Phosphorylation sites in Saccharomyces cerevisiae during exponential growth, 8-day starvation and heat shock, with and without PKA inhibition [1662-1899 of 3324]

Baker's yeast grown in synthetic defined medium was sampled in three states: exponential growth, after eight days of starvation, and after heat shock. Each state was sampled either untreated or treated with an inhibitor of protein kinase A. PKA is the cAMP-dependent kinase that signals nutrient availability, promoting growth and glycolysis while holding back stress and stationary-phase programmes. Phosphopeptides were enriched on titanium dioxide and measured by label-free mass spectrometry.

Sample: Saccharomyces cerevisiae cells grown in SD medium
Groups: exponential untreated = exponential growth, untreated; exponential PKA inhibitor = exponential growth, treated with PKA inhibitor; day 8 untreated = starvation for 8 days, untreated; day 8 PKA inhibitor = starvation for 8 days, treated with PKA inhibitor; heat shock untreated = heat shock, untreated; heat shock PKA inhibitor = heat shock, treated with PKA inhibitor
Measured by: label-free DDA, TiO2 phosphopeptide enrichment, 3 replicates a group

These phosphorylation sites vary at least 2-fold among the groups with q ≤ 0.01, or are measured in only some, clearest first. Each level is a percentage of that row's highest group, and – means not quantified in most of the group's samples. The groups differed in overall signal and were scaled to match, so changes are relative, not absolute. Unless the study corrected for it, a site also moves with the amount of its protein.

symbol,residue,accession,description,exponential untreated,exponential PKA inhibitor,day 8 untreated,day 8 PKA inhibitor,heat shock untreated,heat shock PKA inhibitor
HBT1,S561,Q07653,Protein HBT1,19,25,–,100,–,38
SKI7,S88 and/or S90,Q08491,Superkiller protein 7,–,–,100,43,14,16
BPT1,S931,P14772,Bile pigment transporter 1,32,72,15,10,60,100
RSC1,S670,P53236,Chromatin structure-remodeling complex subunit RSC1,27,29,–,100,13,30
HBT1,S423,Q07653,Protein HBT1,–,–,21,100,–,–
TY1B-PL,S36,Q12414,Transposon Ty1-PL Gag-Pol polyprotein,53,93,19,–,100,98
LSB3,S315,P43603,LAS seventeen-binding protein 3,11,16,31,47,35,100
HBT1,S491,Q07653,Protein HBT1,19,36,–,69,17,100
RCK2,S50,P38623,Serine/threonine-protein kinase RCK2,100,44,–,14,72,10
SMY2,S84,P32909,Protein SMY2,100,67,12,13,22,–
YEL043W,S953,P32618,Uncharacterized protein YEL043W,–,–,100,28,21,–
CAF130,S686,P53280,Protein CAF130,28,19,–,100,22,25
HSP30,S286,P25619,30 kDa heat shock protein,–,–,29,100,–,–
BFR2,S41,Q06631,Protein BFR2,100,63,23,19,100,24
TAF12,S129,Q03761,SAGA complex/transcription factor TFIID complex subunit TAF12,50,100,–,24,19,13
CYC8,S939,P14922,General transcriptional corepressor CYC8,24,–,100,–,12,13
AHP1,S24,P38013,Peroxiredoxin AHP1,–,–,100,45,11,–
ARE2,S175,P53629,Sterol O-acyltransferase 2,20,19,28,100,29,76
IML2,S265,P47031,Inclusion body clearance protein IML2,–,14,92,100,31,36
UTR1,S98,P21373,NAD(+) kinase,–,–,100,16,–,–
WHI4,S25,Q07655,Protein WHI4,72,100,–,–,13,13
GIP4,S570,P39732,GLC7-interacting protein 4,77,100,38,66,34,27
OTU2,S94,P38747,OTU domain-containing protein 2,–,–,100,15,–,–
SAM1,S211,P10659,S-adenosylmethionine synthase 1,–,–,100,–,37,27
BUR2,S24,Q05949,Protein BUR2,21,–,–,100,–,23
SMI1,S203,P32566,Cell wall assembly regulator SMI1,84,94,20,19,100,68
CDC9,S75,P04819,DNA ligase 1,87,100,18,24,53,45
MIG1,S179,P27705,Regulatory protein MIG1,29,33,11,100,67,94
SOD1,S24,P00445,Superoxide dismutase [Cu-Zn],19,27,100,30,–,–
EDE1,S1012,P34216,EH domain-containing and endocytosis protein 1,25,100,36,90,39,26
KIN2,S643,P13186,Serine/threonine-protein kinase KIN2,100,41,–,14,49,57
FUN30,S451,P31380,ATP-dependent helicase FUN30,63,100,18,–,36,23
MIG1,S278,P27705,Regulatory protein MIG1,24,13,100,–,13,–
ADR1,S230,P07248,Regulatory protein ADR1,21,30,100,89,17,20
RSC2,S678,Q06488,Chromatin structure-remodeling complex subunit RSC2,18,100,–,74,35,49
BUD3,S1149,P25558,Bud site selection protein 3,100,26,–,17,61,22
PAI3,S15,P01094,Protease A inhibitor 3,–,–,40,100,–,12
YSC84,S386,P32793,Protein YSC84,–,–,100,14,–,–
MSN4,S614,P33749,Zinc finger protein MSN4,–,–,100,14,–,–
GPT2,S632,P36148,Glycerol-3-phosphate O-acyltransferase 2,17,26,20,14,45,100
BIR1,S477,P47134,Chromosomal passenger complex protein BIR1,65,100,18,38,68,83
VSB1,S140,P53273,Vacuolar basic amino acid transporter VSB1,100,78,16,32,35,30
RIM15,S737,P43565,Serine/threonine-protein kinase RIM15,31,13,16,100,15,–
SIP2,S133,P34164,SNF1 protein kinase subunit beta-2,–,–,100,60,14,26
SSF1,T301,P38789,Ribosome biogenesis protein SSF1,47,–,25,41,97,100
OSH2,T494,Q12451,Oxysterol-binding protein homolog 2,14,–,–,–,–,100
RTC4,S53,P53850,Restriction of telomere capping protein 4,17,33,–,–,100,–
YGR237C,S679,P50089,Uncharacterized protein YGR237C,–,14,22,100,13,21
SWH1,S490,P35845,Oxysterol-binding protein homolog 1,71,100,22,39,46,56
SPT6,S142,P23615,Transcription elongation factor SPT6,–,–,100,24,14,–
SEC16,S759,P48415,COPII coat assembly protein SEC16,51,13,–,18,60,100
SEC16,S268,P48415,COPII coat assembly protein SEC16,21,15,–,100,27,48
KAR4,S329,P25583,Karyogamy protein KAR4,–,52,16,–,100,–
YPK1,S64,P12688,Serine/threonine-protein kinase YPK1,80,92,–,16,65,100
EDE1,S848,P34216,EH domain-containing and endocytosis protein 1,–,19,52,57,100,56
RPC53,T228,P25441,DNA-directed RNA polymerase III subunit RPC4,70,90,53,21,100,79
END3,S276,P39013,Actin cytoskeleton-regulatory complex protein END3,82,100,69,19,–,–
MET30,S47,P39014,F-box protein MET30,38,19,–,100,28,25
PAH1,S511,P32567,Phosphatidic acid phosphohydrolase 1,–,–,100,37,27,21
YPK9,T95,Q12697,Vacuolar cation-transporting ATPase YPK9,100,24,–,–,47,82
ECM3,T314,Q99252,Protein ECM3,16,24,–,–,100,–
UGP1,T12,P32861,UTP--glucose-1-phosphate uridylyltransferase,–,17,–,100,–,–
YTA6,S285,P40328,Probable 26S proteasome subunit YTA6,98,100,21,25,42,–
MSC3,S80,Q05812,Meiotic sister-chromatid recombination protein 3,79,71,22,100,63,97
SLM1,S145,P40485,"Phosphatidylinositol 4,5-bisphosphate-binding protein SLM1",57,100,29,17,90,76
CAF120,S494,P53836,CCR4-NOT transcriptional complex subunit CAF120,100,96,50,11,86,36
TCO89,S287,Q08921,Target of rapamycin complex 1 subunit TCO89,34,75,23,49,100,88
ECM3,S316,Q99252,Protein ECM3,93,100,10,–,10,68
CTR1,S344,P49573,Copper transport protein CTR1,23,20,100,–,57,35
EAP1,S327,P36041,Protein EAP1,24,80,100,81,54,49
VPS4,S120,P52917,Vacuolar protein sorting-associated protein 4,100,63,–,18,–,–
PKC1,S761,P24583,Protein kinase C-like 1,53,100,16,16,52,48
SSB1,S515,P11484,Ribosome-associated molecular chaperone SSB1,23,18,37,100,70,76
PDC1,T522,P06169,Pyruvate decarboxylase isozyme 1,–,–,19,–,100,–
TPS3,S148,P38426,Trehalose synthase complex regulatory subunit TPS3,30,86,18,55,50,100
YNR061C,T197,P53747,Uncharacterized vacuolar membrane protein YNR061C,100,55,–,–,21,–
CYK3,S351,Q07533,Cytokinesis protein 3,18,8,–,–,100,44
MSS4,S225,P38994,Phosphatidylinositol 4-phosphate 5-kinase MSS4,33,37,15,73,79,100
PDC1,S526,P06169,Pyruvate decarboxylase isozyme 1,–,16,100,77,41,17
SHS1,S447,Q07657,Seventh homolog of septin 1,100,56,18,43,41,45
DNF2,S69,Q12675,Phospholipid-transporting ATPase DNF2,68,64,25,–,100,66
HOB2,S2281,Q06116,Protein YPR117W,83,52,57,100,37,22
HAL5,S277,P38970,Serine/threonine-protein kinase HAL5,100,82,14,32,72,18
PRK1,S434,P40494,Actin-regulating kinase PRK1,90,39,–,28,96,100
CAB3,S233,P36076,Coenzyme A biosynthesis protein 3,16,20,100,25,63,49
GTS1,S240,P40956,Protein GTS1,31,42,23,100,26,16
AKL1,S541,P38080,Serine/threonine-protein kinase AKL1,71,77,65,24,100,93
YPL071C,S21,Q02864,Uncharacterized protein YPL071C,23,–,100,48,28,22
KCS1,S644,Q12494,Inositol hexakisphosphate kinase 1,–,–,100,21,–,–
BNI4,S570,P53858,Protein BNI4,23,40,100,–,88,71
SIN3,S316,P22579,Transcriptional regulatory protein SIN3,100,54,–,–,55,29
TAF7,S325,Q05021,Transcription initiation factor TFIID subunit 7,15,–,100,92,–,–
FAB1,S1967,P34756,1-phosphatidylinositol 3-phosphate 5-kinase FAB1,–,21,60,100,20,31
BFR2,S44,Q06631,Protein BFR2,100,62,21,23,98,24
INN1,S392,P53901,Ingression protein 1,100,–,–,–,18,20
ASK1,S156,P35734,DASH complex subunit ASK1,68,100,–,17,80,38
MSH6,S150,Q03834,DNA mismatch repair protein MSH6,–,–,100,–,15,–
BUD27,S580,P43573,Bud site selection protein 27,53,39,37,20,100,84
TCB1,S42,Q12466,Tricalbin-1,–,–,100,65,15,–
MSG5,S98,P38590,Tyrosine-protein phosphatase MSG5,100,19,–,–,42,–
LSB3,S371,P43603,LAS seventeen-binding protein 3,20,38,40,100,22,18
YBP1,S552,P38315,YAP1-binding protein 1,22,21,93,100,74,42
EDE1,S1187,P34216,EH domain-containing and endocytosis protein 1,–,21,24,96,51,100
YCS4,S464,Q06156,Condensin complex subunit 1,48,51,100,–,33,15
YCK3,S48,P39962,Casein kinase I homolog 3,100,83,–,–,18,20
KRE6,S116,P32486,Beta-glucan synthesis-associated protein KRE6,100,89,–,–,70,40
BFR1,T32,P38934,Nuclear segregation protein BFR1,–,–,100,23,–,–
BUD21,S144,Q08492,U3 small nucleolar RNA-associated protein 16,24,30,100,43,23,–
SND1,S602,Q04007,SRP-independent targeting protein 1,100,53,78,22,88,49
ITR1,T43,P30605,Myo-inositol transporter 1,83,100,–,38,17,–
BNI4,S618,P53858,Protein BNI4,22,25,57,38,67,100
SSK2,S57,P53599,MAP kinase kinase kinase SSK2,42,18,–,22,100,69
EIS1,S431,Q05050,Eisosome protein 1,–,15,100,35,38,38
SEG1,S450,Q04279,Eisosome protein SEG1,97,100,26,68,60,52
RPC31,S189,P17890,DNA-directed RNA polymerase III subunit RPC7,35,28,100,30,55,23
CDC25,S154,P04821,Cell division control protein 25,12,–,24,100,–,–
PIL1,S16,P53252,Sphingolipid long chain base-responsive protein PIL1,30,46,–,100,–,21
HRK1,T150 and/or S152,Q08732,Serine/threonine-protein kinase HRK1,–,–,100,17,–,–
YLR413W,S665,Q06689,Cell membrane protein YLR413W,100,62,–,–,33,24
NVJ2,S640,Q06833,Nucleus-vacuole junction protein 2,17,29,67,100,44,67
YGR126W,T152,P53274,Uncharacterized protein YGR126W,17,19,41,100,44,68
RGD1,S345,P38339,RHO GTPase-activating protein RGD1,27,23,100,61,11,32
SAC7,S46,P17121,GTPase-activating protein SAC7,73,100,–,55,36,23
MYO3,S357,P36006,Myosin-3,20,13,32,100,36,57
SSZ1,S267,P38788,Ribosome-associated complex subunit SSZ1,–,–,100,22,–,–
YBR225W,S23,P38321,Uncharacterized protein YBR225W,–,–,14,100,–,–
LAM4,T112 and/or S115,P38800,Membrane-anchored lipid-binding protein LAM4,30,97,13,100,47,62
VAC8,S16,P39968,Vacuolar protein 8,47,52,100,14,89,53
STE20,S585,Q03497,Serine/threonine-protein kinase STE20,100,62,15,29,73,59
SET2,S522,P46995,"Histone-lysine N-methyltransferase, H3 lysine-36 specific",52,100,–,14,42,–
GSY2,S655,P27472,Glycogen [starch] synthase isoform 2,19,44,27,83,48,100
LSP1,S41,Q12230,Sphingolipid long chain base-responsive protein LSP1,–,–,50,100,16,42
UBX7,S372,P38349,UBX domain-containing protein 7,11,61,–,19,17,100
MSN2,S633,P33748,Zinc finger protein MSN2,100,20,–,36,98,34
TCO89,T52,Q08921,Target of rapamycin complex 1 subunit TCO89,34,17,100,38,–,28
AIR2,T16,Q12476,Protein AIR2,20,18,100,44,38,32
SPN1,S40,Q06505,Transcription factor SPN1,15,–,42,100,–,–
UTP14,S688 and/or S689,Q04500,U3 small nucleolar RNA-associated protein 14,100,60,60,13,79,70
DBP5,S25,P20449,ATP-dependent RNA helicase DBP5,19,30,94,94,100,82
STE20,S195,Q03497,Serine/threonine-protein kinase STE20,22,19,100,61,23,26
DRE2,S158,P36152,Fe-S cluster assembly protein DRE2,37,–,100,17,55,23
BOI1,S544,P38041,BEM1-interacting protein 1,100,27,–,11,48,94
NVJ1,T251,P38881,Nucleus-vacuole junction protein 1,53,77,–,100,14,62
PAN1,T995,P32521,Actin cytoskeleton-regulatory complex protein PAN1,–,100,49,14,59,48
RIM21,S409,P48565,pH-response regulator protein palH/RIM21,87,100,–,–,20,22
MON2,S567,P48563,Protein MON2,100,36,–,18,14,27
YGR126W,S155,P53274,Uncharacterized protein YGR126W,17,20,30,100,46,68
HER1,T1130,Q12276,HMG2-induced ER-remodeling protein 1,–,–,100,80,–,16
CIN5,S89,P40917,AP-1-like transcription factor YAP4,20,55,–,–,86,100
CDC24,S739,P11433,Cell division control protein 24,100,92,–,–,–,19
RSC2,T249,Q06488,Chromatin structure-remodeling complex subunit RSC2,17,100,98,19,17,15
STU1,S87 and/or S88,P38198,Protein STU1,90,61,22,37,100,74
SRP40,S394,P32583,Suppressor protein SRP40,43,55,65,100,24,–
YHR097C,T225,P38809,Uncharacterized protein YHR097C,44,100,17,37,81,44
PSP2,S340,P50109,Protein PSP2,20,31,93,100,52,51
PLP2,S35,Q12017,Phosducin-like protein 2,71,100,51,22,55,59
SHE3,S394,P38272,SWI5-dependent HO expression protein 3,100,86,–,30,32,52
TCO89,S327,Q08921,Target of rapamycin complex 1 subunit TCO89,–,–,75,100,–,18
YOX1,S344,P34161,Homeobox protein YOX1,100,31,–,–,50,18
SKY1,S67,Q03656,Serine/threonine-protein kinase SKY1,–,–,100,26,–,–
BNI1,S17,P41832,Protein BNI1,–,–,100,15,–,–
IES1,T567,P43579,Ino eighty subunit 1,100,48,18,–,82,–
LSB3,T393,P43603,LAS seventeen-binding protein 3,53,74,43,100,26,20
RGC1,S1059,Q06108,Regulator of the glycerol channel 1,80,100,18,15,68,62
VRP1,S519,P37370,Verprolin,17,24,56,100,57,76
CDC37,S17,P06101,Hsp90 co-chaperone Cdc37,19,16,84,100,69,73
DCP2,S894,P53550,m7GpppN-mRNA hydrolase,–,–,100,17,–,–
SSK1,S673,Q07084,Osmolarity two-component system protein SSK1,70,25,24,100,83,64
REP2,T241,P03872,Partitioning protein REP2,–,–,100,–,–,13
MSN4,S316,P33749,Zinc finger protein MSN4,100,–,–,–,24,–
RIM15,S1531,P43565,Serine/threonine-protein kinase RIM15,41,100,20,27,26,62
NUS1,S60,Q12063,Dehydrodolichyl diphosphate synthase complex subunit NUS1,100,82,–,–,13,16
RTC1,S1087,Q08281,Restriction of telomere capping protein 1,98,77,24,31,100,64
YEF3,S266,P16521,Elongation factor 3A,–,–,–,–,100,19
NVJ2,S646,Q06833,Nucleus-vacuole junction protein 2,19,43,63,100,85,53
VPS64,S144,Q03944,Vacuolar protein sorting-associated protein 64,–,–,79,100,20,–
SSD1,S183,P24276,Protein SSD1,100,49,–,26,79,74
CDC55,S403,Q00362,Protein phosphatase PP2A regulatory subunit B,–,–,100,31,–,–
GIP4,S497,P39732,GLC7-interacting protein 4,75,38,100,18,28,29
TOR2,S2013,P32600,Serine/threonine-protein kinase TOR2,24,29,100,55,28,32
BSP1,S480,Q06604,F-actin capping regulator BSP1,100,–,–,–,19,–
ULP1,S48,Q02724,Ubiquitin-like-specific protease 1,80,100,–,25,–,45
ARK1,S572,P53974,Actin-regulating kinase 1,–,–,–,100,19,–
MHP1,S309,P43638,MAP-homologous protein 1,53,20,19,39,100,94
YGR250C,S485,P53316,Uncharacterized RNA-binding protein YGR250C,13,80,100,78,91,83
PFK26,S42,P40433,6-phosphofructo-2-kinase 1,–,–,100,23,–,–
ITC1,T1255,P53125,Imitation switch two complex protein 1,13,35,47,100,40,46
VPS4,S85,P52917,Vacuolar protein sorting-associated protein 4,–,–,–,100,13,17
YCG1,S981,Q06680,Condensin complex subunit 3,64,37,27,21,47,100
DSF2,S323,P38213,Protein DSF2,85,67,38,13,100,86
ROM2,S291,P51862,RHO1 GDP-GTP exchange protein 2,89,100,–,20,47,60
SET3,S684,P36124,SET domain-containing protein 3,28,36,72,100,36,17
ATG1,S647,P53104,Serine/threonine-protein kinase ATG1,25,41,100,52,46,41
NET1,S439,P47035,Nucleolar protein NET1,100,48,76,22,35,39
PEA2,T150,P40091,Protein PEA2,19,30,–,16,53,100
UBP2,S907,Q01476,Ubiquitin carboxyl-terminal hydrolase 2,81,60,22,100,58,37
GUA1,S124,P38625,GMP synthase [glutamine-hydrolyzing],24,22,76,–,86,100
CHS1,S34,P08004,Chitin synthase 1,–,100,36,20,69,64
LDB19,T707,Q12502,Protein LDB19,100,46,–,–,15,–
CNB1,S145,P25296,Calcineurin subunit B,–,20,71,15,54,100
MRP8,T181,P35719,Uncharacterized protein MRP8,–,–,100,82,13,–
SKT5,S588,P34226,Chitin synthase regulator SKT5,100,54,–,–,47,19
YPT32,S188,P51996,GTP-binding protein YPT32/YPT11,–,–,–,100,18,–
HMG2,T565,P12684,3-hydroxy-3-methylglutaryl-coenzyme A reductase 2,–,18,100,24,–,36
HPC2,S126,Q01448,Histone promoter control protein 2,–,63,30,100,14,32
GIS4,S731,Q04233,Protein GIS4,36,65,18,29,37,100
PPZ2,S333,P33329,Serine/threonine-protein phosphatase PP-Z2,57,40,100,–,36,13
SAS10,S336,Q12136,Something about silencing protein 10,72,53,27,20,100,33
PFK26,S671,P40433,6-phosphofructo-2-kinase 1,–,–,100,18,–,–
PIK1,S10,P39104,Phosphatidylinositol 4-kinase PIK1,60,100,26,75,29,23
HOS4,S690,P40480,Protein HOS4,34,45,14,24,59,100
CYR1,S60,P08678,Adenylate cyclase,–,–,15,80,100,83
AKL1,S1072,P38080,Serine/threonine-protein kinase AKL1,100,54,15,42,59,61
CYS4,S452,P32582,Cystathionine beta-synthase,24,–,23,–,100,–
GYP1,S91,Q08484,GTPase-activating protein GYP1,75,100,–,33,15,21
SAK1,S754,P38990,SNF1-activating kinase 1,62,69,21,63,100,80
PTK2,S726,P47116,Serine/threonine-protein kinase PTK2/STK2,18,29,34,100,42,83
HEH2,S205,Q03281,Inner nuclear membrane protein HEH2,15,13,–,62,86,100
SKO1,S558,Q02100,CRE-binding bZIP protein SKO1,93,100,–,–,47,27
RPS21B,S65 and/or S68,Q3E754,Small ribosomal subunit protein eS21B,–,13,–,20,100,88
KIN1,T948,P13185,Serine/threonine protein kinase KIN1,–,–,–,100,19,–
DCP2,S577,P53550,m7GpppN-mRNA hydrolase,60,47,100,17,74,67
RHO5,T242,P53879,GTP-binding protein RHO5,23,22,31,62,67,100
RGI1,T16,P40043,Respiratory growth induced protein 1,–,–,100,28,–,–
PFK1,S188,P16861,ATP-dependent 6-phosphofructokinase subunit alpha,22,36,100,24,27,44
NUP145,T639,P49687,Nucleoporin NUP145,–,–,100,–,–,18
MOB1,S36,P40484,DBF2 kinase activator protein MOB1,100,90,27,–,60,92
SWA2,S311,Q06677,Auxilin-like clathrin uncoating factor SWA2,–,–,100,–,16,–
SCH9,T723,P11792,Serine/threonine-protein kinase SCH9,100,40,–,21,19,34
NET1,S166,P47035,Nucleolar protein NET1,100,47,–,–,39,23
GIN4,S502,Q12263,Serine/threonine-protein kinase GIN4,100,20,–,–,74,50
KIN1,S951,P13185,Serine/threonine protein kinase KIN1,–,–,35,100,24,12
EIS1,S23,Q05050,Eisosome protein 1,45,57,100,63,12,36
ECM21,S1035,P38167,Protein ECM21,43,53,100,17,64,29
PSP1,S34,P50896,Protein PSP1,30,25,97,100,17,18
PBS2,S248,P08018,MAP kinase kinase PBS2,77,100,15,47,46,97
MLF3,T244,P32047,Protein MLF3,35,50,–,14,47,100
RPB2,T916,P08518,DNA-directed RNA polymerase II subunit RPB2,–,13,50,100,57,49